Salmonella Typhimurium proteome across indole and methylindole treatments at two doses

Salmonella Typhimurium SL1344 was grown for 4 h in high-salt Luria broth with vehicle, or with 0.25 or 1 mM of indole, 1-methylindole, 3-methylindole (skatole), 6-methylindole or 7-methylindole. Indole is a tryptophan-derived gut metabolite known to suppress Salmonella invasion genes. Methyl groups on ring carbons make it more lipophilic, while methylation of the ring nitrogen removes the N–H group thought to let indole act as a membrane protonophore.

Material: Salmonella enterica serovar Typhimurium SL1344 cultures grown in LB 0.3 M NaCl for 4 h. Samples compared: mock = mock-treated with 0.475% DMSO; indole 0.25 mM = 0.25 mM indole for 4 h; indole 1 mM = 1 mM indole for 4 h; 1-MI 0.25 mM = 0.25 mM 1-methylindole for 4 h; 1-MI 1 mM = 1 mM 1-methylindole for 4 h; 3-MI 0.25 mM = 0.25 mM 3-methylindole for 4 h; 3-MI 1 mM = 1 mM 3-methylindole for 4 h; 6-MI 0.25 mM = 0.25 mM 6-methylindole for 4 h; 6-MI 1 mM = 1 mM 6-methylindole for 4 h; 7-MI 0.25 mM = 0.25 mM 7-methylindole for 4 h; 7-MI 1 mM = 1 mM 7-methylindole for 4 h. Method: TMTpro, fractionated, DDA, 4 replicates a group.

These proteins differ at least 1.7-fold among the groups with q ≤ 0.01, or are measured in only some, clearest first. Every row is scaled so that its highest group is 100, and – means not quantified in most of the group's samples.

id	description	mock	indole 0.25 mM	indole 1 mM	1-MI 0.25 mM	1-MI 1 mM	3-MI 0.25 mM	3-MI 1 mM	6-MI 0.25 mM	6-MI 1 mM	7-MI 0.25 mM	7-MI 1 mM
sipB	pathogenicity island 1 Type III secretion system effector protein	100	39	6	45	7	8	5	8	6	6	6
sipA	Cell invasion protein SipA	100	39	9	50	10	10	9	10	9	8	9
invJ	surface presentation of antigens protein (associated with type III secretion and virulence)	100	55	9	57	11	10	9	12	9	9	9
spaO	surface presentation of antigens protein (associated with type III secretion and virulence)	100	41	11	47	10	11	9	11	9	9	10
sopB		100	43	10	49	11	13	10	12	11	10	11
FQ312003.1_prot_CBW20529.1_4443	probable aspartate racemase	85	81	33	100	74	75	9	57	9	77	12
sctB1	SPI-1 type 3 secretion system translocon protein SctB	100	42	11	49	12	14	12	12	12	12	11
prgH	type III secretion apparatus component	100	41	19	48	17	18	17	18	17	16	17
FQ312003.1_prot_CBW19108.1_3016	conserved hypothetical protein	14	13	19	12	14	14	100	14	51	13	49
invB	chaperone protein for type III secretion system effectors	100	50	19	55	20	20	22	21	21	17	21
invC	secretory apparatus ATP synthase (associated with virulence)	100	50	21	54	21	21	19	22	21	21	21
sopA	Type III secretion system effector protein SopA-required for invasion and bacterial escape from the SCV	100	43	9	45	10	11	9	11	9	35	8
sipD	pathogenicity island 1 Type III secretion system apparatus-part of the Translocon	100	47	17	52	18	19	17	19	16	19	16
FQ312003.1_prot_CBW17359.1_1260	hypothetical outer membrane protein	100	39	18	44	18	18	21	18	21	16	20
invA	secretory apparatus of type III secretion system	100	43	19	47	19	19	16	22	18	21	17
sicA	type III secretion-associated chaperone	100	39	5	46	6	6	5	7	5	5	5
torC	cytochrome c-type protein	100	84	53	93	83	66	21	72	25	84	26
siiC	hypothetical type-I secretion protein	100	37	16	43	17	17	18	17	18	17	17
torA	trimethylamine-N-oxide reductase precursor	99	82	47	100	79	71	25	72	27	85	26
prgI	type III secretion system apparatus	100	45	18	51	19	19	18	20	19	19	20
invG	type III secretion system secretory apparatus	100	54	27	56	25	26	24	26	26	24	24
FQ312003.1_prot_CBW17554.1_1458	outer membrane protein	15	16	27	15	17	17	100	17	55	18	61
hilA	invasion protein regulator	100	46	19	53	20	19	21	20	22	19	23
cbiK	sirohydrochlorin cobaltochelatase (ec 4.99.1.3)	92	83	56	100	81	75	35	74	27	83	35
FQ312003.1_prot_CBW19211.1_3119	hypothetical protein	100	66	37	76	50	44	30	42	32	45	32
FQ312003.1_prot_CBW17700.1_1604	hypothetical oxidoreductase	19	20	19	19	18	34	100	17	21	16	22
yhjA	probable cytochrome c peroxidase	86	85	56	89	79	63	28	72	31	100	33
FQ312003.1_prot_CBW19658.1_3568	hypothetical anaerobic C4 dicarboxylate membrane transport protein	95	91	57	82	98	90	19	97	21	100	22
ramR	Regulation of MDR efflux	29	34	47	32	39	40	100	38	81	36	72
invH	SPI-1 type 3 secretion system pilotin	100	47	17	58	18	19	17	18	18	16	18
FQ312003.1_prot_CBW17060.1_961	hypothetical bacteriophage lipoprotein	100	86	50	91	67	69	31	70	35	63	30
siiB	hypothetical integral membrane protein	100	35	19	41	21	20	21	21	21	21	27
yecD	hypothetical hydrolase	33	35	48	34	34	39	100	33	70	35	72
slrP	Type III secretion system effector protein, leucine rich repeat-Acts as a ubiquitin ligase for thioredoxin. Also targets the ERdj3 chaperone of mammalian cells	100	56	30	56	27	28	25	30	28	28	26
FQ312003.1_prot_CBW17663.1_1567	possible methyltransferase	100	68	42	82	55	55	34	62	34	55	33
siiE	large repetitive protein	100	43	20	47	20	21	20	20	20	21	20
tdcD	propionate kinase	100	94	36	89	55	48	21	81	23	62	28
FQ312003.1_prot_CBW18593.2_2501	dimethyl sulfoxide reductase	90	85	64	97	89	82	34	68	32	100	32
sptP	Type III secretion system effector protein, Inhibits Cdc42 and Ra	100	50	21	56	24	23	18	28	20	26	18
ccmF2	cytochrome C-type biogenesis protein	94	84	57	86	80	75	27	75	32	100	35
yciG	conserved hypothetical protein	23	33	100	26	43	52	70	28	95	37	92
sodA	manganese superoxide dismutase	32	34	44	32	36	35	96	37	100	30	87
ymdF	conserved hypothetical protein	23	33	93	27	42	49	69	30	100	37	88
citT	citrate carrier	29	62	41	90	100	91	21	56	21	93	25
FQ312003.1_prot_CBW17564.1_1468	hypothetical secreted hydrolase	22	28	54	27	32	30	100	29	96	32	94
dhaB	glycerol dehydratase large subunit	100	75	31	90	67	53	25	65	28	65	27
yebE	conserved hypothetical protein	40	40	52	39	40	44	100	41	88	37	76
FQ312003.1_prot_CBW17538.1_1442	conserved hypothetical protein	25	35	100	29	45	52	69	30	93	39	92
pduB	hypothetical propanediol utilization protein PduB	100	72	27	98	57	50	23	65	23	58	23
ompF	outer membrane protein F precursor	100	82	59	96	84	72	34	87	45	84	42
hypO	hydrogenase-2 small chain protein	100	81	73	94	91	59	33	51	33	98	40
dmsA1	hypothetical dimethyl sulphoxide reductase subunit	91	88	72	96	100	87	42	73	34	100	41
pduE	diol dehydratase small subunit	100	66	26	95	55	49	24	62	20	53	21
ompN	outer membrane protein	100	82	59	97	85	72	35	87	45	84	43
motA	motility protein A	100	83	61	96	78	82	34	75	36	84	38
sciZ	probable secreted protein (SPI-6 associated)	36	36	40	35	34	39	100	33	70	35	68
sctL1	SPI-1 type 3 secretion system stator protein	100	59	21	57	20	26	19	26	19	21	20
slsA	conserved hypothetical protein	38	47	60	41	47	60	100	48	57	52	74
acrE	acriflavine resistance protein E (protein envc)	39	37	51	41	48	48	95	48	100	42	74
FQ312003.1_prot_CBW20485.1_4399	arginine deiminase	97	80	48	100	90	75	41	80	42	85	46
acrA	acriflavin resistance protein A precursor	43	43	55	43	50	51	97	52	100	49	74
hybC	hydrogenase-2 large subunit	98	79	65	100	97	86	49	60	39	92	43
nfnB	oxygen-insensitive NAD(P)H nitroreductase	40	42	49	42	44	45	100	45	81	39	64
FQ312003.1_prot_CBW20539.1_4453	hypothetical aldehyde dehydrogenase	42	48	69	47	58	62	78	49	89	57	100
tdcB	catabolic threonine dehydratase	100	92	49	88	59	58	31	76	29	72	35
yjiH	hypothetical membrane protein	100	81	35	84	65	60	22	40	28	73	24
dmsA	anaerobic dimethyl sulfoxide reductase chain A	91	86	74	95	98	87	49	74	41	100	48
ompD	Outer membrane protein	100	84	61	99	82	71	38	89	45	81	44
pipC	cell invasion protein	100	60	33	63	34	34	37	36	36	31	32
acnA	aconitate hydratase 1 (citrate hydro-lyase 1)	42	49	69	47	62	59	84	55	100	61	90
deoB	phosphopentomutase	46	48	69	50	55	53	98	54	100	55	97
iadA	probable isoaspartyl dipeptidase	96	75	50	100	100	80	38	63	43	87	41
asnA	asparagine synthetase A	100	99	66	99	81	86	45	92	45	81	44
ilvC	ketol-acid reductoisomerase	100	78	51	83	67	72	41	70	39	78	48
napA	probable nitrate reductase	98	97	72	96	92	95	44	93	47	100	50
pduD	diol dehydratase medium subunit	100	68	31	85	53	46	29	58	30	50	30
fliS	flagellar protein FliS	100	79	46	92	68	60	39	65	41	60	37
fliZ	FliZ protein	100	78	51	92	75	61	45	59	42	60	38
hybA	hydrogenase-2 small subunit	100	79	65	100	89	75	43	62	38	86	43
cbiF	precorrin-4 C11-methyltransferase	94	88	70	100	84	82	54	81	45	90	48
sdaC	serine transporter	100	77	58	88	71	64	29	91	44	83	38
FQ312003.1_prot_CBW20484.1_4398	carbamate kinase	98	85	56	100	89	77	45	77	45	84	50
glpC	anaerobic glycerol-3-phosphate dehydrogenase subunit C	92	88	80	100	97	92	58	79	46	99	55
cbiL	cobalt-precorrin-2 C(20)-methyltransferase	93	85	66	100	83	79	49	78	40	90	53
yncD	probable TonB-dependent receptor YncD precursor	37	45	56	40	47	53	75	47	100	43	77
dmsB	anaerobic dimethyl sulfoxide reductase chain B	91	83	68	100	86	80	54	68	39	83	47
FQ312003.1_prot_CBW18385.1_2291	hypothetical receptor/regulator protein	100	81	49	94	73	66	39	65	41	63	40
flgI	Flagellar P-ring protein precursor	100	83	49	91	71	59	46	64	49	56	43
cydA	cytochrome d ubiquinol oxidase subunit I	77	72	62	73	81	75	34	73	36	100	37
yhbO	conserved hypothetical protein	44	50	66	50	54	61	81	51	100	49	100
carB	carbamoyl-phosphate synthase	76	88	68	77	70	69	41	100	53	87	46
cueO	possible multicopper oxidase precursor	41	43	52	42	47	58	100	46	66	46	65
pduG	propanediol utilization protein	100	78	40	96	73	54	36	69	35	71	38
dcuA	anaerobic C4-dicarboxylate transporter	89	77	62	75	80	74	30	80	34	100	36
yciE	conserved hypothetical protein	43	50	75	48	59	70	78	46	85	57	100
argDa	Acetylornithine/succinyldiaminopimelate aminotransferase	46	53	68	48	57	59	90	55	100	56	100
nanA	N-acetylneuraminate lyase	100	68	58	92	75	67	52	73	64	71	44
udg	UDP-glucose 6-dehydrogenase	89	78	59	96	82	87	69	65	43	100	76
fbaB	fructose-bisphosphate aldolase class I	47	53	70	51	65	67	84	56	100	58	89
pduA	hypothetical propanediol utilization protein	99	76	37	100	55	65	37	89	34	65	34
htrA	protease DO precursor	44	47	57	45	47	52	100	46	73	49	70
otsB	Trehalose-phosphate phosphatase	49	52	69	52	58	64	86	55	100	56	97
kdpB	potassium-transporting ATPase B chain	47	40	32	47	75	43	53	49	100	53	80
fadB	large (alpha) subunit of th	46	50	61	45	52	50	88	56	100	51	85
gabD	succinate-semialdehyde dehydrogenase	45	48	59	48	55	51	85	51	100	52	90
cbiH	precorrin-3 C17-methyltransferase	99	92	71	100	82	82	54	80	48	87	56
yfbG	hypothetical lipopolysaccharide modification protein	97	84	60	96	88	96	59	78	42	100	50
cbiG	cobalamin biosynthesis protein	100	90	77	96	89	92	50	90	44	96	52
hybD	hydrogenase-2 component protein	97	80	64	100	82	92	55	66	32	81	47
fadA	small (beta) subunit of the fatty acid-oxidizi	49	47	61	49	50	48	93	52	100	52	85
nupG	nucleoside permease nupg (nucleoside-transport system protein)	89	93	70	97	90	79	38	89	51	100	48
FQ312003.1_prot_CBW20483.1_4397	ornithine carbamoyltransferase	100	85	60	100	91	78	56	83	51	87	56
tcp	methyl-accepting chemotaxis citrate transducer	97	81	61	100	88	78	49	72	50	76	51
fliB	lysine-N-methylase (ec 2.1.1.-) (lysine N-methyltransferase)	100	83	66	98	79	70	52	63	49	67	47
fliC	flagellin	99	91	57	100	76	78	46	79	44	64	40
katN	catalase	44	51	90	51	76	83	81	47	94	72	100
hyaF2	hydrogenase-1 operon protein HyaF2	62	59	64	61	58	68	100	48	51	63	70
fljB	flagellin	99	94	58	100	77	78	48	74	43	62	39
FQ312003.1_prot_CBW18475.1_2382	hypothetical decarboxylase	50	57	79	54	68	68	82	62	100	67	98
tal	Transaldolase	53	57	76	56	65	69	81	59	90	67	100
dmsA2	hypothetical dimethyl sulphoxide reductase subunit	89	87	77	100	93	86	46	70	43	95	45
yciF	conserved hypothetical protein	48	53	76	54	62	73	78	51	85	58	100
FQ312003.1_prot_CBW19287.1_3196	methyl-accepting chemotaxis protein II	100	80	55	97	75	72	48	68	49	68	50
yfhP	conserved hypothetical protein	46	47	52	44	52	42	69	57	100	41	66
FQ312003.1_prot_CBW20329.1_4242	hypothetical anaerobic dimethyl sulfoxide reductase chain A	88	94	73	100	88	85	43	75	33	93	41
yigI	conserved hypothetical protein	42	44	67	41	43	45	94	42	88	46	100
fliM	flagellar motor switch protein FliM	100	83	55	91	76	69	52	62	51	58	47
astD	succinylglutamic semialdehyde dehydrogenase	48	54	68	53	63	59	87	61	94	60	100
motB	motility protein B	97	86	69	100	90	88	51	83	49	86	51
hutH	histidine ammonia-lyase	45	51	75	51	64	67	93	65	100	63	90
FQ312003.1_prot_CBW20328.1_4241	hypothetical anaerobic dimethyl sulfoxide reductase chain	86	85	73	86	87	81	52	74	46	100	58
pyrI	aspartate carbamoyltransferase regulatory subunit	100	95	58	94	79	90	51	92	53	69	41
prgK	type III secretion system apparatus	100	61	38	64	44	41	42	41	42	40	39
FQ312003.1_prot_CBW16892.1_793	HlyD-family secretion protein	42	60	100	49	59	65	55	68	79	64	54
carA	carbamoyl-phosphate synthase small chain	89	91	69	91	75	75	52	100	60	85	58
FQ312003.1_prot_CBW17611.1_1515	possible ATP-binding protein	47	47	55	44	52	50	85	50	100	48	72
narH	respiratory nitrate reductase 1 beta chain	53	53	70	55	68	64	100	63	91	65	88
yqjH	conserved hypothetical protein	50	54	69	53	55	55	100	50	89	53	97
mdoB	hypothetical phosphoglycerol transferase	100	92	78	91	84	79	54	86	64	89	59
FQ312003.1_prot_CBW17339.1_1240	exported protein	52	53	65	52	53	47	77	49	100	47	73
ycbB	hypothetical exported protein	100	91	75	90	92	90	63	88	67	94	57
ygaM	conserved hypothetical protein	47	55	74	50	58	65	71	53	79	62	100
rodA	serine/threonine protein kinase	52	56	66	57	62	59	100	58	93	58	92
FQ312003.1_prot_CBW19225.1_3133	methyl-accepting chemotaxis protein	97	86	65	100	94	87	53	83	57	79	55
deoD	purine nucleoside phosphorylase	58	59	76	60	63	62	100	62	92	62	96
glaH	Glutarate 2-hydroxylase	39	40	51	45	44	51	71	42	98	44	100
cstAa	carbon starvation protein A	89	77	63	78	100	75	42	82	56	88	50
dmsC	anaerobic dimethyl sulfoxide reductase chain C	85	89	80	87	85	80	43	73	36	100	45
lctP	L-lactate permease	87	88	81	87	98	84	41	100	60	96	54
hypD	hydrogenase isoenzymes formation protein HypD	90	92	77	93	91	86	59	78	49	100	65
hyaA2	uptake hydrogenase small subunit	69	67	89	76	74	77	100	52	51	95	90
aer	aerotaxis receptor protein	94	86	63	100	89	79	46	75	49	76	50
ompX	outer membrane protein x precursor	43	42	50	44	45	46	91	50	100	39	90
FQ312003.1_prot_CBW17583.1_1487	glycogen debranching protein	56	65	100	58	76	84	81	65	94	78	98
cadA	lysine decarboxylase	36	49	100	44	50	49	69	53	85	70	79
citF	citrate lyase alpha chain	47	65	56	86	100	83	50	67	42	80	45
hslT	heat shock protein A	56	56	72	55	56	56	100	59	78	53	68
FQ312003.1_prot_CBW20521.1_4435	hypothetical inner membrane protein	100	96	78	95	94	90	55	92	62	95	63
glpA	anaerobic glycerol-3-phosphate dehydrogenase subunit A	92	87	82	95	97	91	63	87	57	100	62
FQ312003.1_prot_CBW18868.1_2776	hypothetical exported protein	42	44	63	43	61	49	97	52	92	49	100
cheW	purine binding chemotaxis protein	100	96	64	100	88	81	52	76	50	76	47
aspA	aspartate ammonia-lyase	81	84	82	92	93	86	52	92	54	100	60
nemA	N-ethylmaleimide reductase	52	54	71	53	57	58	100	56	85	53	66
nrdE	ribonucleoside-diphosphate reductase 2 alpha chain	38	47	59	41	42	45	58	54	100	45	62
cheA	chemotaxis protein CheA	100	87	67	98	89	83	56	81	57	83	56
ompW	hypothetical outer membrane protein	91	84	69	100	84	79	62	72	47	75	57
FQ312003.1_prot_CBW17874.1_1779	conserved hypothetical protein	49	53	59	55	56	60	90	54	100	48	68
gabT	4-aminobutyrate aminotransferase	55	58	64	56	64	62	86	62	100	63	87
FQ312003.1_prot_CBW17516.1_1420	hypothetical ABC transporter ATP/GTP-binding protein	47	51	68	47	62	60	63	53	100	64	86
yghA	possible oxidoreductase	59	60	86	60	70	74	76	56	92	69	100
adhP	alcohol dehydrogenase	51	56	71	53	57	60	100	58	98	54	77
sufD	conserved hypothetical protein	46	48	71	49	59	58	76	58	100	61	88
narY	respiratory nitrate reductase 2 beta chain	53	54	80	56	73	70	99	69	100	65	90
citE	citrate lyase beta chain	36	65	52	99	100	86	39	60	30	84	38
frdA	fumarate reductase, flavoprotein subunit	87	83	82	89	92	84	57	83	54	100	64
HE654724.1_prot_CCF76766.1_58	putative carbonic anhydrase	100	90	76	90	69	76	67	77	55	82	69
astB	succinylarginine dihydrolase	57	55	69	54	67	65	92	55	97	58	100
FQ312003.1_prot_CBW19663.1_3573	hypothetical membrane protein	100	86	68	88	75	74	47	78	43	78	52
yohF	hypothetical oxidoreductase	55	61	83	59	68	69	85	58	94	63	100
poxB	pyruvate dehydrogenase	55	62	91	58	76	76	79	63	100	76	98
yceI	Hypothetical UPF0312 protein <ORFName> precursor.	53	51	55	51	54	54	91	54	100	48	81
dcuB	anaerobic C4-dicarboxylate transporter	94	92	81	91	93	86	53	84	52	100	52
cbiC	precorrin-8X methylmutase	95	94	73	100	84	87	59	82	49	87	58
yfbE	hypothetical lipopolysaccharide biosynthesis protein	100	86	69	99	84	93	78	76	56	88	63
sdaB	L-serine dehydratase 2 (L-serine deaminase 2)	98	92	77	100	93	89	63	88	55	95	61
hslS	heat shock protein B	56	59	75	53	52	58	100	56	72	48	54
FQ312003.1_prot_CBW17967.1_1872	hypothetical exported protein	100	85	72	88	70	75	63	69	54	74	60
FQ312003.1_prot_CBW17292.1_1193	conserved hypothetical protein	51	58	73	55	60	64	79	56	100	60	89
pspE	bacteriophage shock protein E precursor	97	95	68	100	90	82	58	90	56	82	56
FQ312003.1_prot_CBW17584.1_1488	hypothetical hydrolase	55	67	98	59	76	82	84	64	98	76	100
exuT	hexuronate transporter	81	79	74	78	83	80	47	83	52	100	54
osmY	Putative periplasmic protein	47	49	55	53	55	64	73	50	93	52	100
yiaD	hypothetical outer membrane protein	51	58	59	52	49	73	100	89	72	54	77
mdaB	hypothetical oxidoreductase	57	55	61	59	61	60	100	60	93	55	78
hypE	hydrogenase isoenzymes formation protein HypE	95	88	85	100	98	92	72	82	57	98	72
yijP	hypothetical membrane protein	94	92	79	89	84	87	49	95	54	100	54
fliL	flagella biosynthesis protein	100	81	66	89	77	68	62	68	63	62	56
FQ312003.1_prot_CBW17518.1_1422	hypothetical ABC transporter periplasmic binding protein	52	59	81	51	63	69	79	56	100	63	88
FQ312003.1_prot_CBW19660.1_3570	hypothetical phosphosugar-binding protein	95	98	72	96	95	95	47	95	47	100	56
cpdB	2',3'-cyclic-nucleotide 2'-phosphodiesterase	90	96	83	100	92	93	57	92	63	95	61
ybhB	conserved hypothetical protein	52	54	68	54	54	60	100	58	96	62	98
ygaF	hypothetical GAB DTP gene cluster repressor	48	49	67	47	54	54	85	56	100	55	97
FQ312003.1_prot_CBW20265.1_4178	hypothetical exported protein	49	60	74	53	62	72	72	64	100	61	98
cydB	cytochrome d ubiquinol oxidase subunit II	98	87	76	94	100	87	50	87	57	99	61
ychM	hypothetical sulphate transporter	92	91	82	85	77	88	49	92	57	100	56
ybdR	hypothetical zinc-dependant alcohol dehydrogenase	50	57	83	49	66	68	76	57	100	65	87
rnk	regulator of nucleoside diphosphate kinase	100	90	60	100	76	76	56	75	54	79	64
FQ312003.1_prot_CBW20481.1_4395	hypothetical transcriptional regulator	100	91	65	96	91	84	62	90	54	84	56
FQ312003.1_prot_CBW17291.1_1192	hypothetical membrane protein	48	57	80	48	69	64	65	60	100	69	92
frdB	fumarate reductase, iron-sulfur protein	96	86	81	100	90	88	69	77	54	95	70
zntA	heavy metal-transporting ATPase	85	84	76	81	83	81	52	87	59	100	62
fliI	flagellum-specific ATP synthase	100	84	61	99	80	68	54	70	63	67	50
hyaD2	hydrogenase 1 maturation protease	58	54	59	61	54	68	100	40	41	54	73
basS	two-component sensor kinase	99	92	77	95	87	93	67	86	57	100	70
ccmE2	protoheme transport protein	100	96	76	98	91	94	56	78	56	100	56
FQ312003.1_prot_CBW18011.2_1916	conserved hypothetical protein	52	71	83	62	77	76	89	68	92	74	100
yliJ	glutathione s-transferase family protein	53	54	60	58	54	55	100	56	79	54	82
fes	enterochelin esterase	60	89	57	53	59	88	62	83	70	100	64
ybeL	conserved hypothetical protein	57	63	68	62	68	69	90	68	88	70	100
pmrF	hypothetical lipopolysaccharide modification protein	96	86	68	93	85	100	70	84	53	98	59
pduP	hypothetical CoA-dependent proprionaldehyde dehydrogenase	99	82	58	100	76	71	49	77	53	80	54
narZ	respiratory nitrate reductase 2 alpha chain	57	60	86	58	76	80	95	68	100	76	91
sufC	hypothetical ABC transport ATP-binding subunit	57	58	67	58	59	63	85	61	100	60	88
rpoS	RNA polymerase sigma subuni	57	66	91	61	78	81	88	55	77	72	100
ptsH	phosphocarrier protein HPr	70	65	64	69	61	67	100	68	87	56	78
entF	enterobactin synthetase component F	47	50	70	48	57	56	75	53	100	58	75
FQ312003.1_prot_CBW18251.1_2157	hypothetical gentisate 1,2-dioxygenase	49	51	61	54	60	51	70	55	100	50	74
FQ312003.1_prot_CBW16447.1_347	hypothetical cation efflux pump	70	70	62	71	58	84	64	61	73	72	100
glpT	glycerol-3-phosphate transporter	89	86	82	86	97	92	55	100	65	100	59
yfeC	conserved hypothetical protein	89	100	64	92	87	86	56	73	45	82	56
cheZ	chemotaxis protein CheZ	95	99	67	100	86	81	60	79	56	79	51
pgtB	phosphoglycerate transport system sensor protein PgtB	96	80	69	100	69	76	49	76	50	86	54
ydiU	conserved hypothetical protein	54	62	68	54	68	61	75	66	100	61	86
fliF	flagellar basal-body M-ring protein	100	84	67	94	86	76	59	74	70	71	56
cstAb	probable carbon starvation protein	100	69	69	68	62	72	48	74	47	87	48
acs	acetyl-coenzyme A synthetase	51	59	73	50	62	61	77	61	84	68	100
hypA	hydrogenase nickel incorporation protein (HypA)	63	60	62	63	54	69	100	53	58	60	68
fliG	flagellar motor switch protein FliG	100	82	59	97	77	69	59	69	66	64	57
fdoG	hypothetical 1 formate dehydrogenase-O, major subunit	81	75	79	80	100	72	55	82	73	95	66
dctA	C4-dicarboxylate transport protein	83	92	91	87	88	92	46	83	54	100	56
narQ	nitrate/nitrite sensor protein NarQ	82	77	79	81	85	86	63	70	54	100	61
ybaW	conserved hypothetical protein	59	61	64	55	68	70	91	64	100	65	78
FQ312003.1_prot_CBW17553.1_1457	hypothetical exported protein	41	45	51	41	47	52	100	44	67	48	68
katE	catalase HPII	56	63	90	62	84	83	73	71	97	85	100
FQ312003.1_prot_CBW20559.1_4473	hypothetical sugar isomerase	67	78	75	74	90	100	55	82	52	92	60
srfA	virulence protein	100	82	67	87	73	68	58	65	60	70	52
pgtE	outer membrane protease E	100	86	55	84	63	61	59	66	57	62	58
acrB	acriflavin resistance protein B	56	53	73	50	66	64	89	64	100	68	71
yjbJ	conserved hypothetical protein	66	65	74	63	64	71	76	57	95	62	100
bcsA	hypothetical polysaccharide biosynthesis protein catalytic subunit	81	88	83	76	89	83	53	87	62	100	60
FQ312003.1_prot_CBW16143.1_42	hypothetical glycosyl hydrolase	84	80	77	75	85	82	52	77	60	100	60
rfaL	O-antigen ligase	76	91	76	75	84	80	44	87	58	100	56
ybaL	hypothetical transport protein	100	89	83	77	83	81	53	93	65	87	58
fepA	ferrienterobactin receptor precursor	58	66	72	60	63	64	99	56	100	56	82
yhiP	hypothetical PTR2 family transport protein	78	83	78	76	88	82	57	87	64	100	67
ybhS	hypothetical inner membrane protein	45	58	100	48	62	63	48	70	73	69	53
yjdB	hypothetical membrane protein	89	84	74	84	81	89	62	87	57	100	62
hutU	urocanate hydratase	53	60	73	55	67	69	96	65	100	69	90
fadE	possible acyl-CoA dehydrogenase	61	62	67	57	64	62	81	64	100	65	77
ytfJ	hypothetical exported protein	64	61	61	62	63	63	83	64	100	56	81
traT	conjugative transfer, surface exclusion protein	100	97	69	98	82	80	63	83	57	77	61
rbsC	high affinity ribose transport protein	89	87	82	76	79	94	46	100	60	100	47
lysP	lysine-specific permease	76	75	78	72	80	81	52	83	64	100	65
fdoI	formate dehydrogenase-O gamma subunit	82	79	93	78	100	65	45	92	67	100	64
putP	sodium/proline symporter (proline permease)	83	84	76	80	100	88	57	80	58	92	64
ybdK	conserved hypothetical protein	55	62	74	61	70	68	70	61	86	71	100
yojI	hypothetical ABC transporter ATP-binding protein	56	58	78	55	72	69	80	73	100	77	83
argI	ornithine carbamoyltransferase	94	85	58	99	100	80	61	84	52	91	58
cysQ	cysQ protein	62	73	69	64	67	100	68	47	58	49	82
gcd	glucose dehydrogenase	64	73	100	66	87	83	55	71	70	95	70
yhhW	conserved hypothetical protein	54	60	57	57	60	59	89	59	91	52	100
ybhL	hypothetical membrane protein	89	89	72	88	90	83	56	100	62	92	72
allA	ureidoglycolate hydrolase	98	88	60	100	73	94	57	85	53	80	55
yehY	hypothetical permease transmembrane component	86	90	92	83	94	99	54	99	74	100	80
frdC	fumarate reductase complex subunit C	87	87	93	88	81	90	59	83	50	100	61
rseC	sigma-E factor regulatory protein RseC	66	71	78	64	61	75	58	100	59	71	55
chaA	hypothetical calcium/proton antiporter	61	63	77	53	65	62	83	61	100	68	74
yhjD	hypothetical membrane protein	57	67	91	56	76	71	65	69	87	79	100
FQ312003.1_prot_CBW17864.1_1769	hypothetical exported protein	100	80	56	79	56	66	55	63	59	60	63
dgkA	diacylglycerol kinase	87	100	85	84	75	88	58	88	53	81	59
FQ312003.1_prot_CBW20215.1_4128	conserved hypothetical protein	93	100	58	78	64	62	55	66	56	60	56
cbiT	precorrin-8W decarboxylase	100	89	64	86	85	86	63	73	51	86	66
chaB	cation transport regulator ChaB	58	59	76	53	58	66	82	63	95	54	100
mntH	Probable manganese transport protein mntH.	55	73	83	62	73	82	55	86	71	100	58
asrC	anaerobic sulfite reductase subunit C	86	86	92	92	79	90	64	86	56	100	60
FQ312003.1_prot_CBW20482.1_4396	hypothetical membrane protein	100	79	62	90	94	78	55	84	61	96	59
hdeB	hypothetical secreted protein	71	96	73	88	74	77	74	77	100	73	53
flgK	flagellar hook-associated protein 1	100	89	69	95	83	76	70	73	63	68	56

SPI-1 type III secretion proteins and effectors such as SipA, SipB, SopB, SicA, InvJ and HilA are highest with vehicle. They fall to about 40–55% with 0.25 mM indole or 1-methylindole, and to about 20% or less with either dose of the C-methylated indoles and with 1 mM indole or 1-methylindole. A separate set, including the efflux regulator RamR, a conserved hypothetical protein and an outer membrane protein, peaks with 1 mM 3-methylindole and is also raised with 1 mM 6- and 7-methylindole, whereas TMAO reductase subunits TorA and TorC are lowest at these doses.